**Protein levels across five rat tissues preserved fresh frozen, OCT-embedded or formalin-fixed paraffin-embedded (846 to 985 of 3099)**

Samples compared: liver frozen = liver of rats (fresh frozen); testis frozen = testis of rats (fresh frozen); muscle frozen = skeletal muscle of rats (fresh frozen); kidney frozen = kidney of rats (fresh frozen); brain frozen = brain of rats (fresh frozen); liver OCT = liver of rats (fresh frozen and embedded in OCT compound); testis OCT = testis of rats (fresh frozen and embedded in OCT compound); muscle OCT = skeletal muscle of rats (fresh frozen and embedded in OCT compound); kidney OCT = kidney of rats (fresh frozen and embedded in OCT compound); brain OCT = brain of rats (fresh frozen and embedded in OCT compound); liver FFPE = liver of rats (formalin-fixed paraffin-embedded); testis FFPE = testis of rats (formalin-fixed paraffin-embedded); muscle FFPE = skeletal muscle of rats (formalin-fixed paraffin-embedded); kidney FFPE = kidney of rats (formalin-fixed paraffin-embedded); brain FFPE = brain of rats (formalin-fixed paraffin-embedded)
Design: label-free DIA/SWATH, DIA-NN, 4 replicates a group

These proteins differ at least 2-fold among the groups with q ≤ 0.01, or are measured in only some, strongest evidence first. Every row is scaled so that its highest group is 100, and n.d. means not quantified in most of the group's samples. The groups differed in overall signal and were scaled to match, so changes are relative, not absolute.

symbol,name,liver frozen,testis frozen,muscle frozen,kidney frozen,brain frozen,liver OCT,testis OCT,muscle OCT,kidney OCT,brain OCT,liver FFPE,testis FFPE,muscle FFPE,kidney FFPE,brain FFPE
Blvra,Biliverdin reductase A,44,19,25,95,36,33,17,33,83,40,40,23,35,100,35
Crmp1,Dihydropyrimidinase-related protein 1,n.d.,1,n.d.,n.d.,71,4,1,n.d.,12,100,n.d.,n.d.,n.d.,2,58
Map1lc3a,Microtubule-associated protein 1 light chain 3 alpha,n.d.,7,n.d.,n.d.,92,n.d.,6,n.d.,n.d.,100,n.d.,n.d.,n.d.,n.d.,37
Hnrnph2,Heterogeneous nuclear ribonucleoprotein H2,55,39,25,48,44,42,27,20,50,52,71,50,13,65,100
Arsb,Arylsulfatase B,29,20,n.d.,86,62,35,32,n.d.,100,40,48,19,n.d.,72,44
Glul,Glutamine synthetase,16,54,6,26,100,16,63,6,52,98,9,51,6,53,92
P16391,"RT1 class I histocompatibility antigen, AA alpha chain",100,40,n.d.,29,6,40,30,n.d.,18,n.d.,48,36,n.d.,33,12
Stk24,Serine/threonine-protein kinase 24,6,14,100,13,16,5,10,n.d.,13,15,15,17,n.d.,18,18
Lztfl1,Leucine zipper transcription factor-like protein 1,n.d.,100,n.d.,33,15,n.d.,84,n.d.,26,12,n.d.,47,n.d.,14,10
Septin2,Septin-2,25,60,23,39,100,25,58,29,43,98,18,48,n.d.,33,68
Rap2b,Ras-related protein Rap-2b,6,10,n.d.,8,59,12,11,n.d.,7,100,7,8,n.d.,10,37
Hmgb2,High mobility group protein B2,8,100,8,8,3,5,88,6,10,n.d.,2,41,n.d.,6,17
Pafah1b1,Platelet-activating factor acetylhydrolase IB subunit alpha,23,66,32,27,100,21,61,24,30,90,17,51,29,22,70
Ctbp1,C-terminal-binding protein 1,7,8,14,13,59,9,11,n.d.,12,100,16,14,24,19,96
Stx7,Syntaxin-7,23,50,n.d.,100,84,18,32,n.d.,91,87,9,50,n.d.,99,82
Tpmt,Thiopurine S-methyltransferase,38,4,n.d.,63,6,42,5,n.d.,100,4,28,23,n.d.,69,n.d.
Phb1,Prohibitin 1,89,27,48,80,65,100,35,39,64,62,91,38,27,70,64
Dld,"Dihydrolipoyl dehydrogenase, mitochondrial",41,19,100,69,50,58,19,63,61,52,39,16,43,42,38
C3,Complement C3,100,64,31,27,21,56,75,25,42,18,40,40,18,56,13
Sugt1,Protein SGT1 homolog,18,100,n.d.,14,41,14,84,n.d.,14,34,7,39,n.d.,n.d.,24
Actr2,Actin-related protein 2,48,27,21,49,63,38,23,23,51,100,32,18,22,35,56
Atp1a4,Sodium/potassium-transporting ATPase subunit alpha-4,n.d.,21,7,27,100,n.d.,16,n.d.,23,78,n.d.,22,n.d.,37,77
Scamp5,Secretory carrier-associated membrane protein 5,n.d.,n.d.,n.d.,4,84,n.d.,n.d.,n.d.,6,100,n.d.,n.d.,n.d.,n.d.,17
Pcyox1,Prenylcysteine oxidase 1,32,24,58,23,55,37,21,91,22,76,39,24,100,29,54
Hspa9,"Stress-70 protein, mitochondrial",77,45,66,100,52,79,40,35,80,39,63,36,23,62,35
Ociad1,OCIA domain-containing protein 1,60,39,100,47,59,61,38,52,49,49,26,15,n.d.,22,20
Tars1,"Threonine--tRNA ligase 1, cytoplasmic",81,23,12,17,22,73,21,16,16,25,100,29,29,23,32
Cpped1,Serine/threonine-protein phosphatase CPPED1,63,21,36,51,20,81,19,59,54,25,100,18,75,47,22
Hsd17b8,(3R)-3-hydroxyacyl-CoA dehydrogenase,52,36,37,63,21,62,33,n.d.,49,10,100,48,n.d.,74,22
Krt18,"Keratin, type I cytoskeletal 18",100,n.d.,87,5,10,79,n.d.,n.d.,7,n.d.,11,n.d.,n.d.,3,1
Atp1b2,Sodium/potassium-transporting ATPase subunit beta-2,n.d.,n.d.,n.d.,n.d.,100,n.d.,n.d.,4,n.d.,45,n.d.,n.d.,3,n.d.,29
Tf,Serotransferrin,100,85,48,43,25,59,98,66,47,22,20,26,16,24,5
Sptbn2,"Spectrin beta chain, non-erythrocytic 2",9,7,10,14,41,9,7,9,14,100,12,9,n.d.,18,72
Atp5pb,"ATP synthase peripheral stalk subunit b, mitochondrial",36,12,100,77,59,53,14,73,63,55,20,11,26,52,34
Rps3,Small ribosomal subunit protein uS3,58,29,16,26,17,55,31,18,26,19,100,57,38,37,29
Q642A4,UPF0598 protein C8orf82 homolog,33,19,53,62,17,41,17,26,53,12,96,39,83,100,39
Atp5f1e,"ATP synthase F(1) complex subunit epsilon, mitochondrial",32,13,66,100,92,73,24,79,90,94,39,19,37,77,60
Tsc22d1,TSC22 domain family protein 1,35,97,n.d.,29,50,50,100,n.d.,35,61,18,41,n.d.,7,20
Ctnnb1,Catenin beta-1,29,8,n.d.,38,56,24,8,n.d.,34,63,48,18,n.d.,65,100
Fubp1,Far upstream element-binding protein 1,15,58,24,36,26,14,59,n.d.,30,28,31,100,n.d.,49,73
Ube2n,Ubiquitin-conjugating enzyme E2 N,29,57,48,36,100,32,68,71,34,96,26,61,43,25,66
Rps21,Small ribosomal subunit protein eS21,73,38,32,31,20,63,36,26,31,15,100,48,39,38,26
Uba3,NEDD8-activating enzyme E1 catalytic subunit,14,82,69,23,44,21,88,47,20,51,35,100,51,31,51
Gmps,GMP synthase [glutamine-hydrolyzing],15,88,27,16,26,18,91,16,16,24,26,100,24,22,42
Mapre1,Microtubule-associated protein RP/EB family member 1,18,96,24,34,41,16,100,18,37,47,10,75,n.d.,24,40
Mat2a,S-adenosylmethionine synthase isoform type-2,12,38,n.d.,64,40,19,46,18,100,42,22,36,n.d.,80,34
Eef1g,Elongation factor 1-gamma,39,79,32,16,28,33,80,29,18,27,32,100,31,20,31
Cpt1b,"Carnitine O-palmitoyltransferase 1, muscle isoform",n.d.,13,100,n.d.,n.d.,n.d.,13,64,n.d.,n.d.,n.d.,20,80,8,n.d.
Fmo1,Flavin-containing monooxygenase 1,12,n.d.,n.d.,100,n.d.,42,n.d.,n.d.,99,n.d.,18,n.d.,n.d.,64,n.d.
Dhx30,ATP-dependent RNA helicase DHX30,47,41,n.d.,26,32,11,47,n.d.,21,33,31,100,n.d.,47,58
Hpx,Hemopexin,71,100,52,54,20,43,95,76,53,23,30,75,39,64,12
Mt1,Metallothionein-1,21,79,n.d.,100,n.d.,n.d.,32,n.d.,59,n.d.,6,32,n.d.,26,n.d.
Rps26,Small ribosomal subunit protein eS26,51,25,14,25,14,48,30,15,24,20,100,57,33,34,28
Aox2,Aldehyde oxidase 2,32,n.d.,n.d.,n.d.,n.d.,62,5,n.d.,21,n.d.,100,7,n.d.,36,n.d.
Rlc-a/Myl12b,Myosin regulatory light chain RLC-A,82,32,39,98,50,57,24,23,79,53,64,31,31,100,56
Ptbp2,Polypyrimidine tract-binding protein 2,65,51,n.d.,100,10,n.d.,50,n.d.,34,12,55,37,n.d.,22,9
Mink1,Misshapen-like kinase 1,5,7,100,4,18,n.d.,6,n.d.,4,31,n.d.,n.d.,n.d.,n.d.,19
Lpp,Lipoma-preferred partner homolog,38,100,38,87,18,33,95,n.d.,88,10,26,54,n.d.,53,11
Itga1,Integrin alpha-1,47,17,n.d.,98,11,44,20,n.d.,92,n.d.,60,30,n.d.,100,n.d.
Rpl22,Large ribosomal subunit protein eL22,72,42,25,34,17,56,34,20,27,20,100,71,51,46,33
Enpp3,Ectonucleotide pyrophosphatase/phosphodiesterase family member 3,44,9,n.d.,46,n.d.,40,7,n.d.,67,n.d.,50,n.d.,n.d.,100,n.d.
Atp5f1c,"ATP synthase F(1) complex subunit gamma, mitochondrial",42,14,100,81,65,49,13,67,59,57,23,12,34,56,41
Rpl12,Large ribosomal subunit protein uL11,70,37,24,25,15,49,30,16,24,17,100,61,29,37,33
Dmd,Dystrophin,11,15,97,19,48,11,23,81,16,47,9,15,100,6,53
Ppp3r1,Calcineurin subunit B type 1,n.d.,n.d.,6,2,66,n.d.,2,10,4,100,n.d.,n.d.,n.d.,n.d.,15
Drap1,Dr1-associated corepressor,8,100,n.d.,7,10,6,82,n.d.,8,8,9,82,n.d.,n.d.,17
Acox3,Peroxisomal acyl-coenzyme A oxidase 3,90,6,n.d.,20,5,100,9,n.d.,22,5,52,5,n.d.,18,7
Eif3j,Eukaryotic translation initiation factor 3 subunit J,37,28,100,24,28,27,23,76,21,24,16,12,31,20,15
Apoc1,Apolipoprotein C-I,100,24,8,33,16,77,29,14,47,16,15,n.d.,n.d.,11,n.d.
Cald1,Non-muscle caldesmon,99,100,38,72,14,65,73,18,72,15,42,42,n.d.,46,18
Atp5f1b,"ATP synthase F(1) complex catalytic subunit beta, mitochondrial",33,11,100,80,54,40,11,62,52,45,37,14,48,53,47
Dkc1,H/ACA ribonucleoprotein complex subunit DKC1,19,20,100,17,13,15,17,58,15,11,24,28,80,28,20
Wdr1,WD repeat-containing protein 1,36,35,89,59,90,33,29,79,49,100,26,20,51,30,60
Gamt,Guanidinoacetate N-methyltransferase,98,38,25,19,14,100,35,14,26,10,86,30,n.d.,17,10
Ppp2cb/Ppp2ca,Serine/threonine-protein phosphatase 2A catalytic subunit beta isoform,17,20,40,16,56,14,22,25,16,56,25,43,37,26,100
Tufm,"Elongation factor Tu, mitochondrial",32,35,79,100,62,62,37,62,92,57,36,22,28,47,37
Pitpna,Phosphatidylinositol transfer protein alpha isoform,19,30,18,22,100,20,26,26,23,79,9,16,26,14,44
Kif1b,Kinesin-like protein KIF1B,20,11,71,21,82,19,15,100,18,85,18,13,n.d.,n.d.,41
Psmb10,Proteasome subunit beta type-10,100,23,n.d.,14,n.d.,54,25,n.d.,17,20,91,21,n.d.,26,n.d.
Fabp5,Fatty acid-binding protein 5,100,43,16,9,58,34,36,8,21,53,36,25,n.d.,18,35
Rpl9,Large ribosomal subunit protein uL6,84,39,22,30,17,56,35,19,27,18,100,61,28,43,30
Vamp2,Vesicle-associated membrane protein 2,n.d.,2,n.d.,2,55,n.d.,3,n.d.,2,100,n.d.,n.d.,n.d.,n.d.,79
Nasp,Nuclear autoantigenic sperm protein,3,100,n.d.,1,5,2,85,n.d.,3,3,2,71,n.d.,6,60
Pdp1,"[Pyruvate dehydrogenase [acetyl-transferring]]-phosphatase 1, mitochondrial",n.d.,30,100,9,45,n.d.,34,92,5,30,12,39,77,12,26
Ddx39a/Ddx39b,ATP-dependent RNA helicase DDX39A,16,80,16,30,23,24,100,12,27,27,30,90,28,29,32
Rnpep,Aminopeptidase B,20,100,17,29,36,18,86,n.d.,31,45,26,92,17,38,48
Rab6a,Ras-related protein Rab-6A,29,40,11,22,81,19,35,12,21,94,28,52,12,31,100
Prkaca/Prkacb,cAMP-dependent protein kinase catalytic subunit alpha,21,49,55,24,94,19,50,73,24,100,11,42,31,17,48
Nherf2,Na(+)/H(+) exchange regulatory cofactor NHE-RF2,16,10,28,89,19,22,n.d.,n.d.,67,18,38,7,n.d.,100,32
Arl8b,ADP-ribosylation factor-like protein 8B,16,41,36,47,100,18,41,26,43,80,16,28,19,31,53
Fgb,Fibrinogen beta chain,100,42,24,25,16,49,34,21,44,11,31,24,37,51,22
Acsm2,"Acyl-coenzyme A synthetase ACSM2, mitochondrial",8,n.d.,n.d.,100,n.d.,47,n.d.,n.d.,71,n.d.,n.d.,n.d.,n.d.,41,n.d.
Apoa1,Apolipoprotein A-I,100,40,29,22,21,41,47,21,32,15,18,8,n.d.,14,12
Nudt2,Bis(5'-nucleosyl)-tetraphosphatase [asymmetrical],12,26,52,36,62,15,28,73,38,56,21,41,100,48,52
Acadsb,"Short/branched chain specific acyl-CoA dehydrogenase, mitochondrial",67,9,42,65,13,100,4,21,67,8,83,10,n.d.,86,25
Dlat,"Dihydrolipoyllysine-residue acetyltransferase component of pyruvate dehydrogenase complex, mitochondrial",17,21,100,53,77,16,23,88,44,82,14,21,54,37,61
Crp,C-reactive protein,85,47,43,20,23,21,28,17,18,12,85,100,28,68,21
Cul3,Cullin-3,14,94,15,16,48,13,85,26,15,47,17,100,n.d.,25,52
Mat2b,Methionine adenosyltransferase 2 subunit beta,31,46,15,93,86,56,55,53,84,100,58,58,46,78,91
Snap23,Synaptosomal-associated protein 23,26,33,45,80,25,19,32,52,78,13,33,34,n.d.,100,28
Map1b,Microtubule-associated protein 1B,n.d.,15,n.d.,8,100,16,15,n.d.,1,97,n.d.,12,n.d.,n.d.,76
Pdxk,Pyridoxal kinase,51,15,n.d.,100,59,31,15,n.d.,76,48,41,16,n.d.,78,74
Aars1,"Alanine--tRNA ligase, cytoplasmic",91,48,29,39,84,78,41,32,40,67,100,50,42,40,94
Actr3,Actin-related protein 3,54,29,18,63,66,47,27,21,63,100,48,26,15,53,70
Plg,Plasminogen,100,93,49,43,15,71,90,46,54,18,66,59,40,79,15
Psap,Prosaposin,49,100,55,30,45,14,39,n.d.,11,25,24,33,n.d.,8,10
Gstt1,Glutathione S-transferase theta-1,67,15,90,100,n.d.,83,16,n.d.,71,n.d.,53,15,n.d.,64,n.d.
Ilk,Scaffold protein ILK,48,27,57,100,27,49,29,59,94,23,61,36,58,97,29
Psmd10,26S proteasome non-ATPase regulatory subunit 10,n.d.,3,n.d.,2,3,n.d.,2,n.d.,n.d.,n.d.,n.d.,n.d.,100,n.d.,n.d.
Ndufs1,"NADH-ubiquinone oxidoreductase 75 kDa subunit, mitochondrial",16,11,100,48,49,19,10,60,39,37,27,16,66,50,55
Flot2,Flotillin-2,16,20,76,59,76,26,18,76,52,100,35,24,96,62,92
Rpl7,Large ribosomal subunit protein uL30,46,29,14,22,14,43,24,15,19,14,100,43,34,26,20
Cox5a,"Cytochrome c oxidase subunit 5A, mitochondrial",16,16,100,39,33,14,13,44,27,22,11,11,27,25,24
Cap2,Adenylyl cyclase-associated protein 2,n.d.,24,50,6,49,4,23,35,n.d.,100,n.d.,30,47,n.d.,52
Akap12,A-kinase anchor protein 12,18,100,n.d.,7,29,n.d.,72,n.d.,6,17,n.d.,71,n.d.,8,32
Sncb,Beta-synuclein,n.d.,5,n.d.,n.d.,95,n.d.,4,n.d.,n.d.,100,n.d.,2,n.d.,n.d.,19
Eef1a2,Elongation factor 1-alpha 2,n.d.,n.d.,76,2,30,n.d.,n.d.,100,n.d.,32,n.d.,n.d.,59,n.d.,16
Map2k2/Map2k1,Dual specificity mitogen-activated protein kinase kinase 2,20,15,41,26,89,25,21,37,31,100,23,16,38,32,87
Atp2b1,Plasma membrane calcium-transporting ATPase 1,4,5,8,8,69,3,4,n.d.,6,100,3,4,n.d.,7,53
Arfgap2,ADP-ribosylation factor GTPase-activating protein 2,100,28,93,32,28,80,25,40,36,28,68,28,n.d.,16,26
Cpt1a,"Carnitine O-palmitoyltransferase 1, liver isoform",67,25,n.d.,85,30,100,29,n.d.,90,18,66,18,n.d.,50,12
Sil1,Nucleotide exchange factor SIL1,15,98,n.d.,14,n.d.,11,100,n.d.,11,n.d.,11,59,n.d.,n.d.,n.d.
Abcd3,ATP-binding cassette sub-family D member 3,100,23,n.d.,50,22,81,28,n.d.,49,16,70,27,n.d.,36,19
Pycr2,Pyrroline-5-carboxylate reductase 2,8,10,n.d.,3,5,6,9,n.d.,4,4,n.d.,10,100,2,4
Camk1,Calcium/calmodulin-dependent protein kinase type 1,17,9,n.d.,18,79,22,n.d.,n.d.,17,100,n.d.,n.d.,n.d.,5,29
Calu,Calumenin,100,41,62,22,20,50,35,39,18,15,25,18,20,11,9
Naprt,Nicotinate phosphoribosyltransferase,36,n.d.,n.d.,78,5,15,n.d.,n.d.,68,4,27,6,n.d.,100,n.d.
S100a8,Protein S100-A8,4,n.d.,43,n.d.,n.d.,2,n.d.,100,n.d.,n.d.,n.d.,n.d.,n.d.,n.d.,n.d.
Ogdh,2-oxoglutarate dehydrogenase complex component E1,14,10,100,62,35,19,10,71,54,33,20,13,63,51,37
Nudt3,Diphosphoinositol polyphosphate phosphohydrolase 1,n.d.,40,29,11,85,13,41,32,10,100,22,56,55,14,83
Ndufv2,"NADH dehydrogenase [ubiquinone] flavoprotein 2, mitochondrial",13,10,100,39,40,16,11,51,31,31,18,14,38,34,42
C4,Complement C4,100,34,30,25,22,55,52,64,31,13,54,41,45,54,24
Acsm5,"Acyl-coenzyme A synthetase ACSM5, mitochondrial",100,6,n.d.,3,n.d.,13,3,n.d.,7,n.d.,13,10,n.d.,28,n.d.
Dlst,"Dihydrolipoyllysine-residue succinyltransferase component of 2-oxoglutarate dehydrogenase complex, mitochondrial",48,12,85,100,50,54,13,67,75,52,62,15,59,72,46
Rps11,Small ribosomal subunit protein uS17,52,26,17,27,16,53,31,17,28,19,100,45,38,33,24
Pafah1b3,Platelet-activating factor acetylhydrolase IB subunit alpha1,17,74,n.d.,31,41,14,100,n.d.,28,35,17,88,n.d.,28,38
Lhpp,Phospholysine phosphohistidine inorganic pyrophosphate phosphatase,89,18,n.d.,52,61,69,26,n.d.,51,54,100,25,n.d.,43,67
Cox6c2,Cytochrome c oxidase subunit 6C-2,22,19,100,84,73,29,24,86,50,56,16,16,28,37,29
Atxn10,Ataxin-10,27,85,n.d.,23,50,23,100,n.d.,25,46,16,83,n.d.,24,47
Cstb,Cystatin-B,38,29,27,93,60,33,29,20,76,55,41,43,22,100,68